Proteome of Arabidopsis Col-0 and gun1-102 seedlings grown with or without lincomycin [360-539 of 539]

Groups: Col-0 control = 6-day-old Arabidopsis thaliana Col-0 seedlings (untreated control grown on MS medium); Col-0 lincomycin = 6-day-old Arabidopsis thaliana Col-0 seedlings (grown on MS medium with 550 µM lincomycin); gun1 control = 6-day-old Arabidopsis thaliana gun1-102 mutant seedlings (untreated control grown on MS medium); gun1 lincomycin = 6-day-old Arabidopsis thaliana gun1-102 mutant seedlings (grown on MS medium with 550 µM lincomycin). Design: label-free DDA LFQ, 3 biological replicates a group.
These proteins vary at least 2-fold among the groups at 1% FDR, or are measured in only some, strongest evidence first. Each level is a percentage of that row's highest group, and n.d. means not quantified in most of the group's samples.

Peroxidase 39 (PER39): Col-0 control = 39, Col-0 lincomycin = 94, gun1 control = 53, gun1 lincomycin = 100; HSR201-like protein (dl3740c): Col-0 control = 41, Col-0 lincomycin = 100, gun1 control = 30, gun1 lincomycin = 92; Jacalin-related lectin 11 (JAL11): Col-0 control = 46, Col-0 lincomycin = 100, gun1 control = 50, gun1 lincomycin = 97; At2g27680/F15K20.22 (At2g27680): Col-0 control = 100, Col-0 lincomycin = 29, gun1 control = 56, gun1 lincomycin = 33; Sucrose synthase (AXX17_At5g20770): Col-0 control = 52, Col-0 lincomycin = 100, gun1 control = 32, gun1 lincomycin = 76; Heterodimeric geranylgeranyl pyrophosphate synthase large subunit 1, chloroplastic (GGPPS1): Col-0 control = 100, Col-0 lincomycin = 28, gun1 control = 70, gun1 lincomycin = n.d.; UDP-sulfoquinovose synthase, chloroplastic (SQD1): Col-0 control = 93, Col-0 lincomycin = 39, gun1 control = 100, gun1 lincomycin = 41; Histone deacetylase HDT1 (HDT1): Col-0 control = 41, Col-0 lincomycin = 100, gun1 control = 48, gun1 lincomycin = 96; Phosphoglucan, water dikinase, chloroplastic (GWD3): Col-0 control = 100, Col-0 lincomycin = 27, gun1 control = 68, gun1 lincomycin = 44; At4g18810 (At4g18810): Col-0 control = 100, Col-0 lincomycin = 26, gun1 control = 90, gun1 lincomycin = 39; Cytochrome b6 (petB): Col-0 control = 100, Col-0 lincomycin = n.d., gun1 control = 19, gun1 lincomycin = n.d.; Superoxide dismutase [Fe] 2, chloroplastic (FSD2): Col-0 control = 92, Col-0 lincomycin = 49, gun1 control = 100, gun1 lincomycin = 37; 1-deoxy-D-xylulose-5-phosphate synthase, chloroplastic (DXS): Col-0 control = 97, Col-0 lincomycin = 32, gun1 control = 100, gun1 lincomycin = n.d.; Aconitate hydratase 1 (ACO1): Col-0 control = 59, Col-0 lincomycin = 95, gun1 control = 43, gun1 lincomycin = 100; At1g49750 (At1g49750): Col-0 control = 75, Col-0 lincomycin = 31, gun1 control = 100, gun1 lincomycin = 30; Annexin D2 (ANN2): Col-0 control = 42, Col-0 lincomycin = 100, gun1 control = 48, gun1 lincomycin = 93; Methylesterase 3 (MES3): Col-0 control = 40, Col-0 lincomycin = 100, gun1 control = 37, gun1 lincomycin = 97; NADPH--cytochrome P450 reductase 1 (ATR1): Col-0 control = 36, Col-0 lincomycin = 100, gun1 control = 37, gun1 lincomycin = 91; AT3g15450/MJK13_11 (MJK13.11): Col-0 control = 54, Col-0 lincomycin = 32, gun1 control = 100, gun1 lincomycin = n.d..
Large ribosomal subunit protein uL29w (RPL35D): Col-0 control = 93, Col-0 lincomycin = n.d., gun1 control = 100, gun1 lincomycin = 28; Cytosolic calcium-binding protein 2 (CCaP2): Col-0 control = 75, Col-0 lincomycin = 42, gun1 control = 100, gun1 lincomycin = 41; 2-oxoglutarate dehydrogenase, mitochondrial (MPA24.10): Col-0 control = 37, Col-0 lincomycin = 100, gun1 control = 46, gun1 lincomycin = 95; Asparagine synthetase [glutamine-hydrolyzing] 2 (ASN2): Col-0 control = 100, Col-0 lincomycin = 40, gun1 control = 63, gun1 lincomycin = 42; Probable fructokinase-6, chloroplastic (At1g66430): Col-0 control = 91, Col-0 lincomycin = 41, gun1 control = 100, gun1 lincomycin = 53; Polyribonucleotide nucleotidyltransferase 1, chloroplastic (PNP1): Col-0 control = 100, Col-0 lincomycin = 43, gun1 control = 83, gun1 lincomycin = 34; GTPase Der (EMB2738): Col-0 control = 100, Col-0 lincomycin = 36, gun1 control = 88, gun1 lincomycin = 47; Glutamate decarboxylase 1 (GAD1): Col-0 control = 44, Col-0 lincomycin = 100, gun1 control = 48, gun1 lincomycin = 97; ATP-dependent Clp protease proteolytic subunit-related protein 2, chloroplastic (CLPR2): Col-0 control = 100, Col-0 lincomycin = 38, gun1 control = 70, gun1 lincomycin = 36; Photosystem I reaction center subunit N, chloroplastic (PSAN): Col-0 control = 47, Col-0 lincomycin = n.d., gun1 control = 100, gun1 lincomycin = n.d.; ATP-dependent Clp protease proteolytic subunit 4, chloroplastic (CLPP4): Col-0 control = 100, Col-0 lincomycin = 41, gun1 control = 77, gun1 lincomycin = 39; Leucine aminopeptidase 2, chloroplastic (LAP2): Col-0 control = 94, Col-0 lincomycin = 45, gun1 control = 100, gun1 lincomycin = 40; Probable methyltransferase PMT1 (At3g23300/At4g14360): Col-0 control = 65, Col-0 lincomycin = 91, gun1 control = 29, gun1 lincomycin = 100; Probable steroid-binding protein 3 (MP3): Col-0 control = 34, Col-0 lincomycin = 100, gun1 control = 89, gun1 lincomycin = 84; Long chain acyl-CoA synthetase 6, peroxisomal (LACS6): Col-0 control = 46, Col-0 lincomycin = 100, gun1 control = 40, gun1 lincomycin = 96; Plastid-lipid-associated protein 6, chloroplastic (PAP6): Col-0 control = 100, Col-0 lincomycin = 30, gun1 control = 50, gun1 lincomycin = 39; Inactive GDSL esterase/lipase-like protein 25 (MVP1): Col-0 control = 46, Col-0 lincomycin = 98, gun1 control = 51, gun1 lincomycin = 100; At1g14950/F10B6_18 (MLP1): Col-0 control = 39, Col-0 lincomycin = 100, gun1 control = 36, gun1 lincomycin = 84; At1g45200 (TLL1): Col-0 control = 46, Col-0 lincomycin = 100, gun1 control = 53, gun1 lincomycin = 90.
4-hydroxy-3-methylbut-2-enyl diphosphate reductase, chloroplastic (ISPH): Col-0 control = 100, Col-0 lincomycin = 42, gun1 control = 90, gun1 lincomycin = 41; At2g28790 (CBP1): Col-0 control = 37, Col-0 lincomycin = 99, gun1 control = 51, gun1 lincomycin = 100; 2-methyl-6-phytyl-1,4-hydroquinone methyltransferase, chloroplastic (VTE3): Col-0 control = 100, Col-0 lincomycin = 43, gun1 control = 81, gun1 lincomycin = 44; Glycerol-3-phosphate acyltransferase, chloroplastic (ATS1): Col-0 control = 97, Col-0 lincomycin = 40, gun1 control = 100, gun1 lincomycin = 42; At1g04040/F21M11_2 (At1g04040): Col-0 control = 40, Col-0 lincomycin = 100, gun1 control = 42, gun1 lincomycin = 77; Translocase of chloroplast 33, chloroplastic (TOC33): Col-0 control = 100, Col-0 lincomycin = 39, gun1 control = 69, gun1 lincomycin = 38; Dihydrolipoyl dehydrogenase 2, chloroplastic (LPD2): Col-0 control = 100, Col-0 lincomycin = 43, gun1 control = 85, gun1 lincomycin = 49; Beta-galactosidase 10 (BGAL10): Col-0 control = 48, Col-0 lincomycin = 87, gun1 control = 41, gun1 lincomycin = 100; protein SLOW GREEN 1, chloroplastic (SG1): Col-0 control = 100, Col-0 lincomycin = 34, gun1 control = n.d., gun1 lincomycin = 35; Urease accessory protein G (UREG): Col-0 control = 45, Col-0 lincomycin = 100, gun1 control = 36, gun1 lincomycin = 80; Phototropin-1 (PHOT1): Col-0 control = 72, Col-0 lincomycin = 36, gun1 control = 100, gun1 lincomycin = 38; Transducin family protein / WD-40 repeat family protein (At1g71840): Col-0 control = 32, Col-0 lincomycin = 57, gun1 control = 38, gun1 lincomycin = 100; Serine protease SPPA, chloroplastic (SPPA): Col-0 control = 100, Col-0 lincomycin = 32, gun1 control = n.d., gun1 lincomycin = 33; MLP-like protein 43 (MLP43): Col-0 control = 40, Col-0 lincomycin = 100, gun1 control = 72, gun1 lincomycin = 90; At1g80480 (PTAC17): Col-0 control = 100, Col-0 lincomycin = 40, gun1 control = 61, gun1 lincomycin = 35; Phosphoenolpyruvate carboxylase 2 (PPC2): Col-0 control = 100, Col-0 lincomycin = 48, gun1 control = 82, gun1 lincomycin = 52; Large ribosomal subunit protein eL20y (RPL18AB): Col-0 control = 59, Col-0 lincomycin = 89, gun1 control = 36, gun1 lincomycin = 100; Starch synthase 1, chloroplastic/amyloplastic (SS1): Col-0 control = 78, Col-0 lincomycin = 36, gun1 control = 100, gun1 lincomycin = 36; Transketolase-2, chloroplastic (TKL-2): Col-0 control = 51, Col-0 lincomycin = 89, gun1 control = 48, gun1 lincomycin = 100.
Elongation factor 1-beta 1 (At5g12110): Col-0 control = 43, Col-0 lincomycin = 100, gun1 control = 53, gun1 lincomycin = 96; Pentatricopeptide repeat-containing protein At4g16390, chloroplastic (P67): Col-0 control = 92, Col-0 lincomycin = 37, gun1 control = 100, gun1 lincomycin = 42; Fasciclin-like arabinogalactan protein 13 (FLA13): Col-0 control = 100, Col-0 lincomycin = 39, gun1 control = n.d., gun1 lincomycin = 41; Cinnamyl alcohol dehydrogenase 7 (CAD7): Col-0 control = 100, Col-0 lincomycin = 37, gun1 control = 63, gun1 lincomycin = n.d.; Isocitrate dehydrogenase [NADP], chloroplastic/mitochondrial (At5g14590): Col-0 control = 58, Col-0 lincomycin = 92, gun1 control = 46, gun1 lincomycin = 100; Alpha-galactosidase 1 (AGAL1): Col-0 control = 48, Col-0 lincomycin = 90, gun1 control = 41, gun1 lincomycin = 100; Chalcone--flavanone isomerase 1 (CHI1): Col-0 control = 45, Col-0 lincomycin = 81, gun1 control = 52, gun1 lincomycin = 100; Cullin-1 (CUL1): Col-0 control = 58, Col-0 lincomycin = 100, gun1 control = 36, gun1 lincomycin = 71; Aluminum induced protein with YGL and LRDR motifs (At3g22850): Col-0 control = 40, Col-0 lincomycin = 100, gun1 control = 60, gun1 lincomycin = 89; Mitochondrial carnitine/acylcarnitine carrier-like protein (BOU): Col-0 control = 97, Col-0 lincomycin = 47, gun1 control = 100, gun1 lincomycin = 43; Peroxidase 12 (PER12): Col-0 control = 50, Col-0 lincomycin = 96, gun1 control = 45, gun1 lincomycin = 100; Superoxide dismutase [Fe] 1, chloroplastic (FSD1): Col-0 control = 96, Col-0 lincomycin = 40, gun1 control = 100, gun1 lincomycin = 36; Small ribosomal subunit protein uS10y (RPS20B): Col-0 control = 49, Col-0 lincomycin = 97, gun1 control = 42, gun1 lincomycin = 100; F17H15.1/F17H15.1 (At2g25970): Col-0 control = 49, Col-0 lincomycin = 100, gun1 control = 63, gun1 lincomycin = 95; Tyrosine--tRNA ligase, chloroplastic/mitochondrial (EMB2768): Col-0 control = 100, Col-0 lincomycin = 48, gun1 control = 71, gun1 lincomycin = 45; ABC transporter F family member 1 (ABCF1): Col-0 control = 74, Col-0 lincomycin = 100, gun1 control = 38, gun1 lincomycin = 80; Probable methyltransferase PMT14 (At4g18030): Col-0 control = 54, Col-0 lincomycin = 100, gun1 control = 49, gun1 lincomycin = 85; Photosystem I reaction center subunit V, chloroplastic (PSAG): Col-0 control = 34, Col-0 lincomycin = n.d., gun1 control = 100, gun1 lincomycin = n.d.; NADH-ubiquinone oxidoreductase chain 4 (ND4): Col-0 control = 37, Col-0 lincomycin = 68, gun1 control = n.d., gun1 lincomycin = 100.
Alpha-glucan water dikinase 1, chloroplastic (GWD1): Col-0 control = 100, Col-0 lincomycin = 41, gun1 control = 69, gun1 lincomycin = 46; ATP sulfurylase 4, chloroplastic (APS4): Col-0 control = 42, Col-0 lincomycin = 96, gun1 control = 42, gun1 lincomycin = 100; Small ribosomal subunit protein eS19z (RPS19A): Col-0 control = 38, Col-0 lincomycin = 76, gun1 control = 43, gun1 lincomycin = 100; Protein PLASTID TRANSCRIPTIONALLY ACTIVE 10 (PTAC10): Col-0 control = 96, Col-0 lincomycin = 42, gun1 control = 100, gun1 lincomycin = n.d.; 2-C-methyl-D-erythritol 4-phosphate cytidylyltransferase, chloroplastic (ISPD): Col-0 control = 100, Col-0 lincomycin = 37, gun1 control = 97, gun1 lincomycin = n.d.; Glutamine--tRNA ligase, cytoplasmic (OVA9): Col-0 control = 41, Col-0 lincomycin = 100, gun1 control = 43, gun1 lincomycin = 99; Isoleucine--tRNA ligase, chloroplastic/mitochondrial (OVA2): Col-0 control = 81, Col-0 lincomycin = 41, gun1 control = 100, gun1 lincomycin = n.d.; Thiohydroximate-O-sulfate sulfur/sulfate-lyase (nitrile-forming) NSP1 (NSP1): Col-0 control = 50, Col-0 lincomycin = 97, gun1 control = 53, gun1 lincomycin = 100; AT3G48140 protein (T24C20_20): Col-0 control = 40, Col-0 lincomycin = 100, gun1 control = 41, gun1 lincomycin = 90; 14-3-3-like protein GF14 nu (GRF7): Col-0 control = 47, Col-0 lincomycin = 87, gun1 control = 45, gun1 lincomycin = 100; Thylakoid lumenal 17.4 kDa protein, chloroplastic (TL17): Col-0 control = 39, Col-0 lincomycin = n.d., gun1 control = 100, gun1 lincomycin = n.d.; Peroxidase 72 (PER72): Col-0 control = 41, Col-0 lincomycin = 69, gun1 control = 50, gun1 lincomycin = 100; Lon protease homolog 1, mitochondrial (LON1): Col-0 control = 58, Col-0 lincomycin = 92, gun1 control = 39, gun1 lincomycin = 100; Zinc finger/BTB domain protein (At1g33810): Col-0 control = 100, Col-0 lincomycin = 43, gun1 control = n.d., gun1 lincomycin = 59; Triose phosphate/phosphate translocator TPT, chloroplastic (TPT): Col-0 control = 100, Col-0 lincomycin = 42, gun1 control = 96, gun1 lincomycin = 46; NADP-dependent malic enzyme 4, chloroplastic (NADP-ME4): Col-0 control = 44, Col-0 lincomycin = 100, gun1 control = 43, gun1 lincomycin = 71; YlmG homolog protein 1-1, chloroplastic (YLMG1-1/YLMG1-2): Col-0 control = 100, Col-0 lincomycin = 44, gun1 control = n.d., gun1 lincomycin = 45; Dihydrolipoyllysine-residue acetyltransferase component 4 of pyruvate dehydrogenase complex, chloroplastic (LTA2): Col-0 control = 98, Col-0 lincomycin = 50, gun1 control = 100, gun1 lincomycin = 44; Indole glucosinolate O-methyltransferase 4 (IGMT4): Col-0 control = 44, Col-0 lincomycin = 91, gun1 control = 48, gun1 lincomycin = 100.
Probable phosphoglucomutase, cytoplasmic 2 (At1g70730): Col-0 control = 95, Col-0 lincomycin = 46, gun1 control = 100, gun1 lincomycin = 49; Protein transport protein SEC13 homolog B (SEC13B): Col-0 control = 45, Col-0 lincomycin = 100, gun1 control = 49, gun1 lincomycin = 97; Translocase of chloroplast 159, chloroplastic (TOC159): Col-0 control = 85, Col-0 lincomycin = 45, gun1 control = 100, gun1 lincomycin = 48; TSA1-like protein (NAI2): Col-0 control = 49, Col-0 lincomycin = 100, gun1 control = 54, gun1 lincomycin = 97; Rho-N domain-containing protein 1, chloroplastic (RHON1): Col-0 control = 99, Col-0 lincomycin = 51, gun1 control = 100, gun1 lincomycin = 47; Chloroplastic ATP-dependent Clp protease proteolytic subunit 1 (clpP1): Col-0 control = 100, Col-0 lincomycin = n.d., gun1 control = 29, gun1 lincomycin = n.d.; Probable ATP synthase 24 kDa subunit, mitochondrial (At2g21870): Col-0 control = 53, Col-0 lincomycin = 100, gun1 control = 46, gun1 lincomycin = 89; Multiple inositol polyphosphate phosphatase 1 (F21M12.26): Col-0 control = 42, Col-0 lincomycin = 71, gun1 control = n.d., gun1 lincomycin = 100; MLP-like protein 329 (MLP329): Col-0 control = 45, Col-0 lincomycin = 100, gun1 control = n.d., gun1 lincomycin = 96; Protein translocase subunit SECA1, chloroplastic (SECA1): Col-0 control = 100, Col-0 lincomycin = 42, gun1 control = 64, gun1 lincomycin = 47; Tubulin beta-4 chain (TUBB4): Col-0 control = 44, Col-0 lincomycin = 94, gun1 control = 66, gun1 lincomycin = 100; Glycolipid transfer protein 1 (GLTP1): Col-0 control = 46, Col-0 lincomycin = 100, gun1 control = 46, gun1 lincomycin = 98; Probable lactoylglutathione lyase, chloroplastic (At1g67280): Col-0 control = 95, Col-0 lincomycin = 48, gun1 control = 100, gun1 lincomycin = 46; Aquaporin PIP2-1 (PIP2-1): Col-0 control = 88, Col-0 lincomycin = 53, gun1 control = 100, gun1 lincomycin = 48; Stearoyl-[acyl-carrier-protein] 9-desaturase 5, chloroplastic (S-ACP-DES5): Col-0 control = 51, Col-0 lincomycin = 94, gun1 control = 47, gun1 lincomycin = 100; Oil body-associated protein 1A (OBAP1A): Col-0 control = 59, Col-0 lincomycin = 48, gun1 control = 100, gun1 lincomycin = 49; Protein RETICULATA-RELATED 4, chloroplastic (RER4): Col-0 control = 100, Col-0 lincomycin = 47, gun1 control = 72, gun1 lincomycin = 57; Beta-D-glucopyranosyl abscisate beta-glucosidase (BGLU18): Col-0 control = 50, Col-0 lincomycin = 95, gun1 control = 55, gun1 lincomycin = 100; ATP phosphoribosyltransferase 2, chloroplastic (HISN1B): Col-0 control = 82, Col-0 lincomycin = 46, gun1 control = 100, gun1 lincomycin = 45.
Patellin-1 (PATL1): Col-0 control = 95, Col-0 lincomycin = 49, gun1 control = 100, gun1 lincomycin = 53; Early nodulin-like protein 14 (ENODL14): Col-0 control = 100, Col-0 lincomycin = 52, gun1 control = n.d., gun1 lincomycin = 46; Thylakoid lumenal 15 kDa protein 1, chloroplastic (At2g44920): Col-0 control = 46, Col-0 lincomycin = n.d., gun1 control = 100, gun1 lincomycin = n.d.; Succinate dehydrogenase [ubiquinone] flavoprotein subunit 1, mitochondrial (SDH1-1): Col-0 control = 46, Col-0 lincomycin = 95, gun1 control = 63, gun1 lincomycin = 100; Phospholipase D delta (PLDDELTA): Col-0 control = 48, Col-0 lincomycin = 76, gun1 control = 48, gun1 lincomycin = 100; Small ribosomal subunit protein cS23z (At1g68590): Col-0 control = 100, Col-0 lincomycin = n.d., gun1 control = 53, gun1 lincomycin = n.d.; Probable plastid-lipid-associated protein 12, chloroplastic (PAP12): Col-0 control = 100, Col-0 lincomycin = n.d., gun1 control = 72, gun1 lincomycin = 37; CDGSH iron-sulfur domain-containing protein NEET (NEET): Col-0 control = 47, Col-0 lincomycin = n.d., gun1 control = 100, gun1 lincomycin = n.d.; Large ribosomal subunit protein eL18y (RPL18B): Col-0 control = 49, Col-0 lincomycin = 100, gun1 control = n.d., gun1 lincomycin = 83; Photosystem I reaction center subunit VI-1, chloroplastic (PSAH1/PSAH2): Col-0 control = 100, Col-0 lincomycin = n.d., gun1 control = 67, gun1 lincomycin = n.d.; Plant/protein (At3g61870): Col-0 control = 100, Col-0 lincomycin = n.d., gun1 control = 61, gun1 lincomycin = n.d.; Small ribosomal subunit protein uS13c (RPS13): Col-0 control = 100, Col-0 lincomycin = n.d., gun1 control = 79, gun1 lincomycin = n.d.; Rhodanese-like domain-containing protein 14, chloroplastic (At4g27700): Col-0 control = 100, Col-0 lincomycin = n.d., gun1 control = 74, gun1 lincomycin = n.d.; Large ribosomal subunit protein bL20c (rpl20): Col-0 control = 100, Col-0 lincomycin = n.d., gun1 control = 71, gun1 lincomycin = n.d.; Large ribosomal subunit protein uL22c (rpl22): Col-0 control = 78, Col-0 lincomycin = n.d., gun1 control = 100, gun1 lincomycin = n.d.; Beta-amylase 3, chloroplastic (BAM3): Col-0 control = 64, Col-0 lincomycin = n.d., gun1 control = 100, gun1 lincomycin = n.d.; Photosystem II reaction center PSB28 protein, chloroplastic (PSB28): Col-0 control = 63, Col-0 lincomycin = n.d., gun1 control = 100, gun1 lincomycin = n.d.; DNA-directed RNA polymerase subunit alpha (rpoA): Col-0 control = 100, Col-0 lincomycin = n.d., gun1 control = 62, gun1 lincomycin = n.d.; At3g63160 (OEP6): Col-0 control = 100, Col-0 lincomycin = n.d., gun1 control = 65, gun1 lincomycin = n.d..
PsbP-like protein 1, chloroplastic (PPL1): Col-0 control = 68, Col-0 lincomycin = n.d., gun1 control = 100, gun1 lincomycin = n.d.; DNA-directed RNA polymerase subunit beta'' (rpoC2): Col-0 control = 100, Col-0 lincomycin = n.d., gun1 control = 72, gun1 lincomycin = n.d.; Sec-independent protein translocase protein TATB, chloroplastic (TATB): Col-0 control = 90, Col-0 lincomycin = n.d., gun1 control = 100, gun1 lincomycin = n.d.; Small ribosomal subunit protein uS12cz/uS12cy (rps12-A): Col-0 control = 100, Col-0 lincomycin = n.d., gun1 control = 65, gun1 lincomycin = n.d.; NAD(P)H-quinone oxidoreductase subunit H, chloroplastic (ndhH): Col-0 control = 100, Col-0 lincomycin = n.d., gun1 control = 67, gun1 lincomycin = n.d.; [Fructose-bisphosphate aldolase]-lysine N-methyltransferase, chloroplastic (LSMT-L): Col-0 control = 74, Col-0 lincomycin = n.d., gun1 control = 100, gun1 lincomycin = n.d.; Lectin-like protein At1g53070 (At1g53070): Col-0 control = n.d., Col-0 lincomycin = 100, gun1 control = n.d., gun1 lincomycin = 79; Photosystem II repair protein PSB27-H1, chloroplastic (PSB27-1): Col-0 control = 72, Col-0 lincomycin = n.d., gun1 control = 100, gun1 lincomycin = n.d.; Small ribosomal subunit protein uS11c (rps11): Col-0 control = 100, Col-0 lincomycin = n.d., gun1 control = 75, gun1 lincomycin = n.d.; Protein MAINTENANCE OF PSII UNDER HIGH LIGHT 1 (MPH1): Col-0 control = 83, Col-0 lincomycin = n.d., gun1 control = 100, gun1 lincomycin = n.d.; Large ribosomal subunit protein bL28c (RPL28): Col-0 control = 100, Col-0 lincomycin = n.d., gun1 control = 76, gun1 lincomycin = n.d.; ATP synthase epsilon chain, chloroplastic (atpE): Col-0 control = 78, Col-0 lincomycin = n.d., gun1 control = 100, gun1 lincomycin = n.d.; Small ribosomal subunit protein uS4c (rps4): Col-0 control = 80, Col-0 lincomycin = n.d., gun1 control = 100, gun1 lincomycin = n.d.; F6D8.27 protein (F6D8.27): Col-0 control = 100, Col-0 lincomycin = n.d., gun1 control = 74, gun1 lincomycin = n.d.; Small ribosomal subunit protein bS18c (rps18): Col-0 control = 100, Col-0 lincomycin = n.d., gun1 control = 79, gun1 lincomycin = n.d.; Transmembrane protein, putative (DUF1118) (RIQ2): Col-0 control = 100, Col-0 lincomycin = n.d., gun1 control = 79, gun1 lincomycin = n.d.; PsbP domain-containing protein 6, chloroplastic (PPD6): Col-0 control = 100, Col-0 lincomycin = n.d., gun1 control = 94, gun1 lincomycin = n.d.; 30S ribosomal protein (At5g24490): Col-0 control = 79, Col-0 lincomycin = n.d., gun1 control = 100, gun1 lincomycin = n.d.; Small ribosomal subunit protein uS15c (rps15): Col-0 control = 92, Col-0 lincomycin = n.d., gun1 control = 100, gun1 lincomycin = n.d..
AT5g02160 (FIP): Col-0 control = 82, Col-0 lincomycin = n.d., gun1 control = 100, gun1 lincomycin = n.d.; Photosystem II reaction center protein H (psbH): Col-0 control = 100, Col-0 lincomycin = n.d., gun1 control = 86, gun1 lincomycin = n.d.; Protein CHLORORESPIRATORY REDUCTION 41, chloroplastic (CRR41): Col-0 control = 100, Col-0 lincomycin = n.d., gun1 control = 90, gun1 lincomycin = n.d.; Plastidal glycolate/glycerate translocator 1, chloroplastic (PLGG1): Col-0 control = 87, Col-0 lincomycin = n.d., gun1 control = 100, gun1 lincomycin = n.d.; Protein HIGH CHLOROPHYLL FLUORESCENCE PHENOTYPE 173, chloroplastic (HCF173): Col-0 control = 82, Col-0 lincomycin = n.d., gun1 control = 100, gun1 lincomycin = n.d.; Probable histone H2A variant 3 (At1g52740/At4g13570/At2g38810/…): Col-0 control = 84, Col-0 lincomycin = 90, gun1 control = n.d., gun1 lincomycin = 100; ATP synthase subunit a-1 (ATP6-1/ATP6-2): Col-0 control = n.d., Col-0 lincomycin = 88, gun1 control = n.d., gun1 lincomycin = 100; Fructose-bisphosphate aldolase 5, cytosolic (FBA5): Col-0 control = 100, Col-0 lincomycin = n.d., gun1 control = 86, gun1 lincomycin = n.d.; PsbP domain-containing protein 5, chloroplastic (PPD5): Col-0 control = 86, Col-0 lincomycin = n.d., gun1 control = 100, gun1 lincomycin = n.d.; PGR5-like protein 1A, chloroplastic (PGRL1A): Col-0 control = 96, Col-0 lincomycin = n.d., gun1 control = 100, gun1 lincomycin = n.d.; Photosystem I reaction center subunit IV B, chloroplastic (PSAE2): Col-0 control = 100, Col-0 lincomycin = n.d., gun1 control = 90, gun1 lincomycin = n.d.; 1-aminocyclopropane-1-carboxylate oxidase 3 (At1g12010): Col-0 control = n.d., Col-0 lincomycin = 89, gun1 control = n.d., gun1 lincomycin = 100; Large ribosomal subunit protein uL16c (rpl16): Col-0 control = 97, Col-0 lincomycin = n.d., gun1 control = 100, gun1 lincomycin = n.d.; G patch domain-containing protein TGH (TGH): Col-0 control = 100, Col-0 lincomycin = n.d., gun1 control = 92, gun1 lincomycin = n.d.; Large ribosomal subunit protein cL37 (PSRP5): Col-0 control = 91, Col-0 lincomycin = n.d., gun1 control = 100, gun1 lincomycin = n.d.; Probable inactive shikimate kinase like 2, chloroplastic (SKL2): Col-0 control = 93, Col-0 lincomycin = n.d., gun1 control = 100, gun1 lincomycin = n.d.; F22D16.19 protein (F22D16.19): Col-0 control = n.d., Col-0 lincomycin = n.d., gun1 control = 100, gun1 lincomycin = 93; Photosystem II 10 kDa polypeptide, chloroplastic (PSBR): Col-0 control = 100, Col-0 lincomycin = n.d., gun1 control = 94, gun1 lincomycin = n.d.; Small nuclear ribonucleoprotein Sm D2 (At2g47640): Col-0 control = 94, Col-0 lincomycin = 99, gun1 control = n.d., gun1 lincomycin = 100.
Small ribosomal subunit protein bTHXc (RPS31): Col-0 control = 100, Col-0 lincomycin = n.d., gun1 control = 95, gun1 lincomycin = n.d.; Small ribosomal subunit protein uS7cz/uS7cy (rps7-A): Col-0 control = 99, Col-0 lincomycin = n.d., gun1 control = 100, gun1 lincomycin = n.d.; Small ribosomal subunit protein bS20c (RPS20): Col-0 control = 100, Col-0 lincomycin = n.d., gun1 control = 98, gun1 lincomycin = n.d.; Peptidyl-prolyl cis-trans isomerase FKBP16-4, chloroplastic (FKBP16-4): Col-0 control = 100, Col-0 lincomycin = n.d., gun1 control = 98, gun1 lincomycin = n.d.; ATP synthase subunit a, chloroplastic (atpI): Col-0 control = 100, Col-0 lincomycin = n.d., gun1 control = n.d., gun1 lincomycin = n.d.; Large ribosomal subunit protein uL23cz/uL23cy (rpl23-A): Col-0 control = 100, Col-0 lincomycin = n.d., gun1 control = n.d., gun1 lincomycin = n.d.; Light-harvesting complex-like protein OHP2, chloroplastic (OHP2): Col-0 control = 100, Col-0 lincomycin = n.d., gun1 control = n.d., gun1 lincomycin = n.d.; Small ribosomal subunit protein uS14c (rps14): Col-0 control = 100, Col-0 lincomycin = n.d., gun1 control = n.d., gun1 lincomycin = n.d.; Wiskott-aldrich syndrome family protein, putative (DUF1118) (RIQ1): Col-0 control = n.d., Col-0 lincomycin = n.d., gun1 control = 100, gun1 lincomycin = n.d..